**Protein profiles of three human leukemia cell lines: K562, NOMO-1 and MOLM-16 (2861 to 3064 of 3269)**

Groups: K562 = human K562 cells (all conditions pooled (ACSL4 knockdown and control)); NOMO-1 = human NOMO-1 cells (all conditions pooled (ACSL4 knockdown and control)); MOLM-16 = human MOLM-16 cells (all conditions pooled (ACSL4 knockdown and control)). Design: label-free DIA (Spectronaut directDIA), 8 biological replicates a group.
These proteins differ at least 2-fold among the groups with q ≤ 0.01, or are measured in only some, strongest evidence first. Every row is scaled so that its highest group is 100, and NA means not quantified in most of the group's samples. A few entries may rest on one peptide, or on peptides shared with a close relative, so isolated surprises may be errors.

| gene name | accession | name | K562 | NOMO-1 | MOLM-16 |
| --- | --- | --- | --- | --- | --- |
| ACTA1 | P68133 | Actin, alpha skeletal muscle | 43 | 100 | 54 |
| CARD10 | Q9BWT7 | Caspase recruitment domain-containing protein 10 | 100 | NA | 18 |
| CPTP | Q5TA50 | Ceramide-1-phosphate transfer protein | 100 | 31 | 67 |
| ALG9 | Q9H6U8 | Alpha-1,2-mannosyltransferase ALG9 | 82 | 100 | 50 |
| ACOT1 | Q86TX2 | Acyl-coenzyme A thioesterase 1 | NA | 100 | 41 |
| OSBPL7 | Q9BZF2 | Oxysterol-binding protein-related protein 7 | 100 | 37 | 44 |
| ZNF670 | Q9BS34 | Zinc finger protein 670 | 21 | 35 | 100 |
| MED15 | Q96RN5 | Mediator of RNA polymerase II transcription subunit 15 | 100 | 49 | 51 |
| CSTF2 | P33240 | Cleavage stimulation factor subunit 2 | 100 | 40 | 54 |
| SYNGR2 | O43760 | Synaptogyrin-2 | 100 | 53 | 41 |
| APEX2 | Q9UBZ4 | DNA-(apurinic or apyrimidinic site) endonuclease 2 | 75 | 49 | 100 |
| SLC38A7 | Q9NVC3 | Sodium-coupled neutral amino acid transporter 7 | 100 | 42 | 58 |
| AGRN | O00468 | Agrin | 100 | 46 | 40 |
| LPCAT2 | Q7L5N7 | Lysophosphatidylcholine acyltransferase 2 | 39 | 100 | NA |
| UBE2I | P63279 | SUMO-conjugating enzyme UBC9 | 78 | 100 | 44 |
| CUTA | O60888 | Protein CutA | 100 | 36 | 34 |
| ZNF264 | O43296 | Zinc finger protein 264 | 15 | NA | 100 |
| ZC3H6 | P61129 | Zinc finger CCCH domain-containing protein 6 | 100 | 25 | 21 |
| INSR | P06213 | Insulin receptor | 62 | 100 | 39 |
| FUT8 | Q9BYC5 | Alpha-(1,6)-fucosyltransferase | 35 | 43 | 100 |
| DMTN | Q08495 | Dematin | 100 | NA | 23 |
| MITD1 | Q8WV92 | MIT domain-containing protein 1 | 64 | 48 | 100 |
| UBL4A | P11441 | Ubiquitin-like protein 4A | 100 | 49 | 63 |
| CHST12 | Q9NRB3 | Carbohydrate sulfotransferase 12 | 33 | 100 | NA |
| GAB2 | Q9UQC2 | GRB2-associated-binding protein 2 | 100 | 46 | 50 |
| MAPKAPK3 | Q16644 | MAP kinase-activated protein kinase 3 | 45 | 100 | 81 |
| CDIPT | O14735 | CDP-diacylglycerol--inositol 3-phosphatidyltransferase | 47 | 80 | 100 |
| PABIR2 | Q7Z309 | PABIR family member 2 | 37 | 33 | 100 |
| ANXA13 | P27216 | Annexin A13 | 100 | 47 | 43 |
| AK3 | Q9UIJ7 | GTP:AMP phosphotransferase AK3, mitochondrial | 30 | 56 | 100 |
| PDCD5 | O14737 | Programmed cell death protein 5 | 46 | 36 | 100 |
| CHCHD7 | Q9BUK0 | Coiled-coil-helix-coiled-coil-helix domain-containing protein 7 | 60 | 100 | 39 |
| ERF | P50548 | ETS domain-containing transcription factor ERF | 100 | 42 | 82 |
| TAF6L | Q9Y6J9 | TAF6-like RNA polymerase II p300/CBP-associated factor-associated factor 65 kDa subunit 6L | 82 | 50 | 100 |
| ATG14 | Q6ZNE5 | Beclin 1-associated autophagy-related key regulator | 97 | 41 | 100 |
| PICK1 | Q9NRD5 | PRKCA-binding protein | 100 | 32 | 79 |
| EEF1AKMT2 | Q5JPI9 | EEF1A lysine methyltransferase 2 | 47 | 21 | 100 |
| TMEM167A | Q8TBQ9 | Protein kish-A | 72 | 100 | 23 |
| RUFY3 | Q7L099 | Protein RUFY3 | 77 | 43 | 100 |
| CCDC28B | Q9BUN5 | Coiled-coil domain-containing protein 28B | 75 | 39 | 100 |
| ERCC6 | Q03468 | DNA excision repair protein ERCC-6 | 100 | 56 | 47 |
| PIGN | O95427 | GPI ethanolamine phosphate transferase 1 | 63 | 100 | 46 |
| POTEI | P0CG38 | POTE ankyrin domain family member I | 23 | 100 | 29 |
| SMIM1 | B2RUZ4 | Small integral membrane protein 1 | 38 | NA | 100 |
| MAPKAPK5 | Q8IW41 | MAP kinase-activated protein kinase 5 | 100 | 34 | 61 |
| HEXIM2 | Q96MH2 | Protein HEXIM2 | 97 | 100 | 37 |
| FBXO9 | Q9UK97 | F-box only protein 9 | 100 | 71 | 37 |
| USF2 | Q15853 | Upstream stimulatory factor 2 | 45 | 86 | 100 |
| SPIN2A/SPIN2B | Q99865 | Spindlin-2A | 74 | 39 | 100 |
| CRTC2 | Q53ET0 | CREB-regulated transcription coactivator 2 | 100 | 51 | 48 |
| COQ7 | Q99807 | NADPH-dependent 3-demethoxyubiquinone 3-hydroxylase, mitochondrial | 81 | 100 | 35 |
| ATG4A | Q8WYN0 | Cysteine protease ATG4A | 100 | 40 | 51 |
| FURIN | P09958 | Furin | 100 | NA | 43 |
| EPPK1 | P58107 | Epiplakin | 100 | 44 | 37 |
| SKA2 | Q8WVK7 | Spindle and kinetochore-associated protein 2 | 100 | 49 | 55 |
| TMEM167B | Q9NRX6 | Protein kish-B | 39 | 44 | 100 |
| DHX35 | Q9H5Z1 | Probable ATP-dependent RNA helicase DHX35 | 48 | 100 | 92 |
| TP53I11 | O14683 | Tumor protein p53-inducible protein 11 | 26 | 100 | NA |
| MTRF1L | Q9UGC7 | Peptide chain release factor 1-like, mitochondrial | 100 | 66 | 47 |
| ARHGEF11 | O15085 | Rho guanine nucleotide exchange factor 11 | 82 | 49 | 100 |
| ATXN7L3B | Q96GX2 | Ataxin-7-like protein 3B | 100 | 54 | 44 |
| RPS6KA4 | O75676 | Ribosomal protein S6 kinase alpha-4 | 28 | 41 | 100 |
| TECPR1 | Q7Z6L1 | Tectonin beta-propeller repeat-containing protein 1 | 40 | 91 | 100 |
| PIGX | Q8TBF5 | GPI alpha-1,4-mannosyltransferase I, stabilizing subunit | 32 | 100 | 42 |
| CENPA | P49450 | Histone H3-like centromeric protein A | 48 | 100 | 69 |
| SLC15A4 | Q8N697 | Solute carrier family 15 member 4 | 22 | 100 | 24 |
| MTCL2 | O94964 | Microtubule cross-linking factor 2 | 100 | 43 | 55 |
| CPNE7 | Q9UBL6 | Copine-7 | 100 | 40 | 28 |
| ACTBL2 | Q562R1 | Beta-actin-like protein 2 | 39 | 100 | 41 |
| MAX | P61244 | Protein max | 48 | 100 | 79 |
| COA6 | Q5JTJ3 | Cytochrome c oxidase assembly factor 6 homolog | 100 | 72 | 46 |
| POLR2M | P0CAP2 | DNA-directed RNA polymerase II subunit GRINL1A | 100 | 50 | 90 |
| KMT5A | Q9NQR1 | N-lysine methyltransferase KMT5A | 100 | 47 | 80 |
| TTC19 | Q6DKK2 | Tetratricopeptide repeat protein 19, mitochondrial | 55 | 100 | 50 |
| APOBEC3D | Q96AK3 | DNA dC->dU-editing enzyme APOBEC-3D | 26 | NA | 100 |
| SPATS2L | Q9NUQ6 | SPATS2-like protein | 100 | 93 | 41 |
| CDK2AP1 | O14519 | Cyclin-dependent kinase 2-associated protein 1 | 44 | 53 | 100 |
| MELK | Q14680 | Maternal embryonic leucine zipper kinase | 100 | 47 | 80 |
| FABP5 | Q01469 | Fatty acid-binding protein 5 | 30 | 100 | 76 |
| CHMP4C | Q96CF2 | Charged multivesicular body protein 4c | 100 | 21 | NA |
| SECISBP2L | Q93073 | Selenocysteine insertion sequence-binding protein 2-like | 69 | 30 | 100 |
| B4GALT3 | O60512 | Beta-1,4-galactosyltransferase 3 | 100 | 95 | 37 |
| KLHL26 | Q53HC5 | Kelch-like protein 26 | 76 | 43 | 100 |
| RNH1 | P13489 | Ribonuclease inhibitor | 50 | 48 | 100 |
| GABARAPL1 | Q9H0R8 | Gamma-aminobutyric acid receptor-associated protein-like 1 | 42 | 100 | 49 |
| GTF2H2C | Q6P1K8 | General transcription factor IIH subunit 2-like protein | 95 | 34 | 100 |
| MED19 | A0JLT2 | Mediator of RNA polymerase II transcription subunit 19 | 92 | 48 | 100 |
| RELN | P78509 | Reelin | 100 | 50 | 23 |
| BAX | Q07812 | Apoptosis regulator BAX | 38 | 100 | 67 |
| CAMK2D | Q13557 | Calcium/calmodulin-dependent protein kinase type II subunit delta | 43 | 100 | 58 |
| FARP1 | Q9Y4F1 | FERM, ARHGEF and pleckstrin domain-containing protein 1 | 26 | 49 | 100 |
| PPP2R2D | Q66LE6 | Serine/threonine-protein phosphatase 2A 55 kDa regulatory subunit B delta isoform | 44 | 100 | 76 |
| PIMREG | Q9BSJ6 | Protein PIMREG | 34 | 100 | NA |
| RAB33A | Q14088 | Ras-related protein Rab-33A | 41 | 100 | 78 |
| DNAJA4 | Q8WW22 | DnaJ homolog subfamily A member 4 | 58 | 100 | 39 |
| RAP1GAP | P47736 | Rap1 GTPase-activating protein 1 | 100 | NA | 43 |
| FERMT2 | Q96AC1 | Fermitin family homolog 2 | 38 | 34 | 100 |
| ST3GAL4 | Q11206 | CMP-N-acetylneuraminate-beta-galactosamide-alpha-2,3-sialyltransferase 4 | 32 | 100 | 64 |
| NCBP2AS2 | Q69YL0 | Protein NCBP2AS2 | 55 | 100 | 38 |
| KBTBD4 | Q9NVX7 | Kelch repeat and BTB domain-containing protein 4 | 34 | 85 | 100 |
| ZNF443 | Q9Y2A4 | Zinc finger protein 443 | 34 | 22 | 100 |
| DEDD | O75618 | Death effector domain-containing protein | 100 | 77 | 35 |
| SFMBT2 | Q5VUG0 | Scm-like with four MBT domains protein 2 | 23 | 100 | NA |
| VCPKMT | Q9H867 | Protein N-lysine methyltransferase METTL21D | 53 | 44 | 100 |
| PROSER1 | Q86XN7 | Proline and serine-rich protein 1 | 36 | 100 | 68 |
| SUCNR1 | Q9BXA5 | Succinate receptor 1 | NA | 100 | 34 |
| MPV17 | P39210 | Mitochondrial inner membrane protein Mpv17 | 62 | 100 | 31 |
| BDH1 | Q02338 | D-beta-hydroxybutyrate dehydrogenase, mitochondrial | 32 | 100 | 31 |
| TEPSIN | Q96N21 | AP-4 complex accessory subunit Tepsin | 100 | 32 | 56 |
| KLF1 | Q13351 | Krueppel-like factor 1 | 46 | NA | 100 |
| TRMT10A | Q8TBZ6 | tRNA methyltransferase 10 homolog A | 54 | 100 | 48 |
| NTRK1 | P04629 | High affinity nerve growth factor receptor | 34 | NA | 100 |
| PLCL2 | Q9UPR0 | Inactive phospholipase C-like protein 2 | 100 | 34 | 35 |
| ACSL4 | O60488 | Long-chain-fatty-acid--CoA ligase 4 | 37 | 19 | 100 |
| SELENOK | Q9Y6D0 | Selenoprotein K | 35 | 100 | 50 |
| OPTN | Q96CV9 | Optineurin | 40 | NA | 100 |
| ANK3 | Q12955 | Ankyrin-3 | 23 | NA | 100 |
| ZNF557 | Q8N988 | Zinc finger protein 557 | NA | 21 | 100 |
| ACTA2 | P62736 | Actin, aortic smooth muscle | 42 | 100 | 55 |
| RBMX2 | Q9Y388 | RNA-binding motif protein, X-linked 2 | 100 | 47 | 54 |
| DOHH | Q9BU89 | Deoxyhypusine hydroxylase | 100 | 71 | 47 |
| CARMIL1 | Q5VZK9 | F-actin-uncapping protein LRRC16A | 100 | 33 | NA |
| TMEM14DP/TMEM14B | A8MWL7 | Transmembrane protein 14DP | 100 | 100 | 36 |
| RUSF1 | Q96GQ5 | RUS family member 1 | 46 | 100 | 92 |
| ZNF814 | B7Z6K7 | Zinc finger protein 814 | 24 | 58 | 100 |
| BICRA | Q9NZM4 | BRD4-interacting chromatin-remodeling complex-associated protein | 50 | 96 | 100 |
| TIMM8A | O60220 | Mitochondrial import inner membrane translocase subunit Tim8 A | 100 | 64 | 44 |
| C5orf24 | Q7Z6I8 | UPF0461 protein C5orf24 | 100 | 41 | 45 |
| ZCCHC7 | Q8N3Z6 | Zinc finger CCHC domain-containing protein 7 | 100 | 39 | 64 |
| SLC6A6 | P31641 | Sodium- and chloride-dependent taurine transporter | 59 | 100 | 37 |
| NPEPL1 | Q8NDH3 | Probable aminopeptidase NPEPL1 | 46 | 100 | 58 |
| BCAS3 | Q9H6U6 | BCAS3 microtubule associated cell migration factor | 39 | 45 | 100 |
| FADS3 | Q9Y5Q0 | Fatty acid desaturase 3 | 100 | 40 | 41 |
| LAMB1 | P07942 | Laminin subunit beta-1 | 100 | NA | 42 |
| SIAH2 | O43255 | E3 ubiquitin-protein ligase SIAH2 | 41 | 62 | 100 |
| PHLPP1 | O60346 | PH domain leucine-rich repeat-containing protein phosphatase 1 | 100 | 70 | 45 |
| PCNX3 | Q9H6A9 | Pecanex-like protein 3 | 89 | 39 | 100 |
| SMIM7 | Q9BQ49 | Small integral membrane protein 7 | 42 | 50 | 100 |
| CDIN1 | Q9Y2V0 | CDAN1-interacting nuclease 1 | 35 | NA | 100 |
| MAD2L1BP | Q15013 | MAD2L1-binding protein | 100 | 81 | 48 |
| NHERF2 | Q15599 | Na(+)/H(+) exchange regulatory cofactor NHE-RF2 | 100 | 40 | 69 |
| SHANK3 | Q9BYB0 | SH3 and multiple ankyrin repeat domains protein 3 | 39 | 31 | 100 |
| GLG1 | Q92896 | Golgi apparatus protein 1 | 46 | 100 | 75 |
| MRNIP | Q6NTE8 | MRN complex-interacting protein | 100 | 23 | 50 |
| PTMA | P06454 | Prothymosin alpha | 48 | 64 | 100 |
| MCPH1 | Q8NEM0 | Microcephalin | 100 | 43 | 74 |
| KLHDC10 | Q6PID8 | Kelch domain-containing protein 10 | 100 | NA | 36 |
| CYFIP2 | Q96F07 | Cytoplasmic FMR1-interacting protein 2 | NA | 100 | 23 |
| CASP8AP2 | Q9UKL3 | CASP8-associated protein 2 | 100 | 41 | 42 |
| CKS1B | P61024 | Cyclin-dependent kinases regulatory subunit 1 | 100 | 85 | 41 |
| SLC22A4 | Q9H015 | Solute carrier family 22 member 4 | 50 | 100 | NA |
| LCTL | Q6UWM7 | Lactase-like protein | 100 | 49 | 64 |
| CXXC5 | Q7LFL8 | CXXC-type zinc finger protein 5 | 100 | 35 | 72 |
| SH2D3C | Q8N5H7 | SH2 domain-containing protein 3C | NA | 100 | 43 |
| TAPBPL | Q9BX59 | Tapasin-related protein | 44 | 100 | 59 |
| STRADA | Q7RTN6 | STE20-related kinase adapter protein alpha | 100 | 48 | 100 |
| HEMK1 | Q9Y5R4 | MTRF1L release factor glutamine methyltransferase | 54 | 100 | 28 |
| STON2 | Q8WXE9 | Stonin-2 | 58 | 34 | 100 |
| ISG20L2 | Q9H9L3 | Interferon-stimulated 20 kDa exonuclease-like 2 | 100 | 56 | 41 |
| NCKAP1 | Q9Y2A7 | Nck-associated protein 1 | 86 | 47 | 100 |
| FKBP7 | Q9Y680 | Peptidyl-prolyl cis-trans isomerase FKBP7 | 36 | 74 | 100 |
| ZKSCAN3 | Q9BRR0 | Zinc finger protein with KRAB and SCAN domains 3 | 100 | 27 | 52 |
| GBA2 | Q9HCG7 | Non-lysosomal glucosylceramidase | 41 | 100 | 71 |
| LRRC20 | Q8TCA0 | Leucine-rich repeat-containing protein 20 | NA | 100 | 28 |
| CERS4 | Q9HA82 | Ceramide synthase 4 | 43 | 36 | 100 |
| FBXO42 | Q6P3S6 | F-box only protein 42 | 100 | 41 | 65 |
| ZFP1 | Q6P2D0 | Zinc finger protein 1 homolog | 45 | NA | 100 |
| SUV39H1 | O43463 | Histone-lysine N-methyltransferase SUV39H1 | 86 | 100 | 45 |
| PHF20L1 | A8MW92 | PHD finger protein 20-like protein 1 | 47 | 73 | 100 |
| NR2C1 | P13056 | Nuclear receptor subfamily 2 group C member 1 | 40 | 40 | 100 |
| ATOX1 | O00244 | Copper transport protein ATOX1 | 100 | 54 | 38 |
| NOPCHAP1 | Q8N5I9 | NOP protein chaperone 1 | 51 | 46 | 100 |
| CYRIA | Q9H0Q0 | CYFIP-related Rac1 interactor A | 25 | 45 | 100 |
| SARG | Q9BW04 | Specifically androgen-regulated gene protein | 100 | NA | 31 |
| MLLT6 | P55198 | Protein AF-17 | 100 | 56 | 33 |
| TOB2 | Q14106 | Protein Tob2 | 34 | 59 | 100 |
| NFKBIE | O00221 | NF-kappa-B inhibitor epsilon | 85 | 100 | 43 |
| TMEM50A | O95807 | Transmembrane protein 50A | 75 | 50 | 100 |
| RAD51D | O75771 | DNA repair protein RAD51 homolog 4 | 100 | 42 | 82 |
| ZNF548 | Q8NEK5 | Zinc finger protein 548 | NA | 21 | 100 |
| DCLRE1A | Q6PJP8 | DNA cross-link repair 1A protein | 74 | 100 | 46 |
| CDC42SE1 | Q9NRR8 | CDC42 small effector protein 1 | 23 | 35 | 100 |
| NAGPA | Q9UK23 | N-acetylglucosamine-1-phosphodiester alpha-N-acetylglucosaminidase | 44 | 100 | 63 |
| ACTL8 | Q9H568 | Actin-like protein 8 | 100 | 26 | NA |
| PDRG1 | Q9NUG6 | p53 and DNA damage-regulated protein 1 | 78 | 37 | 100 |
| FBXL17 | Q9UF56 | F-box/LRR-repeat protein 17 | 39 | 100 | 45 |
| STIL | Q15468 | SCL-interrupting locus protein | 100 | 48 | 78 |
| ENOSF1 | Q7L5Y1 | Mitochondrial enolase superfamily member 1 | 73 | 36 | 100 |
| MANBAL | Q9NQG1 | Protein MANBAL | 100 | 45 | NA |
| FBXO33 | Q7Z6M2 | F-box only protein 33 | NA | 100 | 44 |
| PLOD2 | O00469 | Procollagen-lysine,2-oxoglutarate 5-dioxygenase 2 | 100 | NA | 59 |
| FBN2 | P35556 | Fibrillin-2 | 34 | 100 | 42 |
| CASK | O14936 | Peripheral plasma membrane protein CASK | 41 | 76 | 100 |
| SFXN3 | Q9BWM7 | Sideroflexin-3 | 56 | 100 | 37 |
| PALD1 | Q9ULE6 | Paladin | 37 | 100 | NA |
| DDHD1 | Q8NEL9 | Phospholipase DDHD1 | 68 | 47 | 100 |
| UBXN8 | O00124 | UBX domain-containing protein 8 | 100 | 62 | 40 |
| WDR24 | Q96S15 | GATOR2 complex protein WDR24 | 100 | 78 | 47 |
| ABHD6 | Q9BV23 | Monoacylglycerol lipase ABHD6 | 100 | 78 | 49 |
| TRIOBP | Q9H2D6 | TRIO and F-actin-binding protein | 48 | 88 | 100 |
| RWDD2B | P57060 | RWD domain-containing protein 2B | 42 | 64 | 100 |
| ERN1 | O75460 | Serine/threonine-protein kinase/endoribonuclease IRE1 | 78 | 100 | 41 |
| ZNF195 | O14628 | Zinc finger protein 195 | 43 | 54 | 100 |
| CRYM | Q14894 | Ketimine reductase mu-crystallin | 100 | NA | 40 |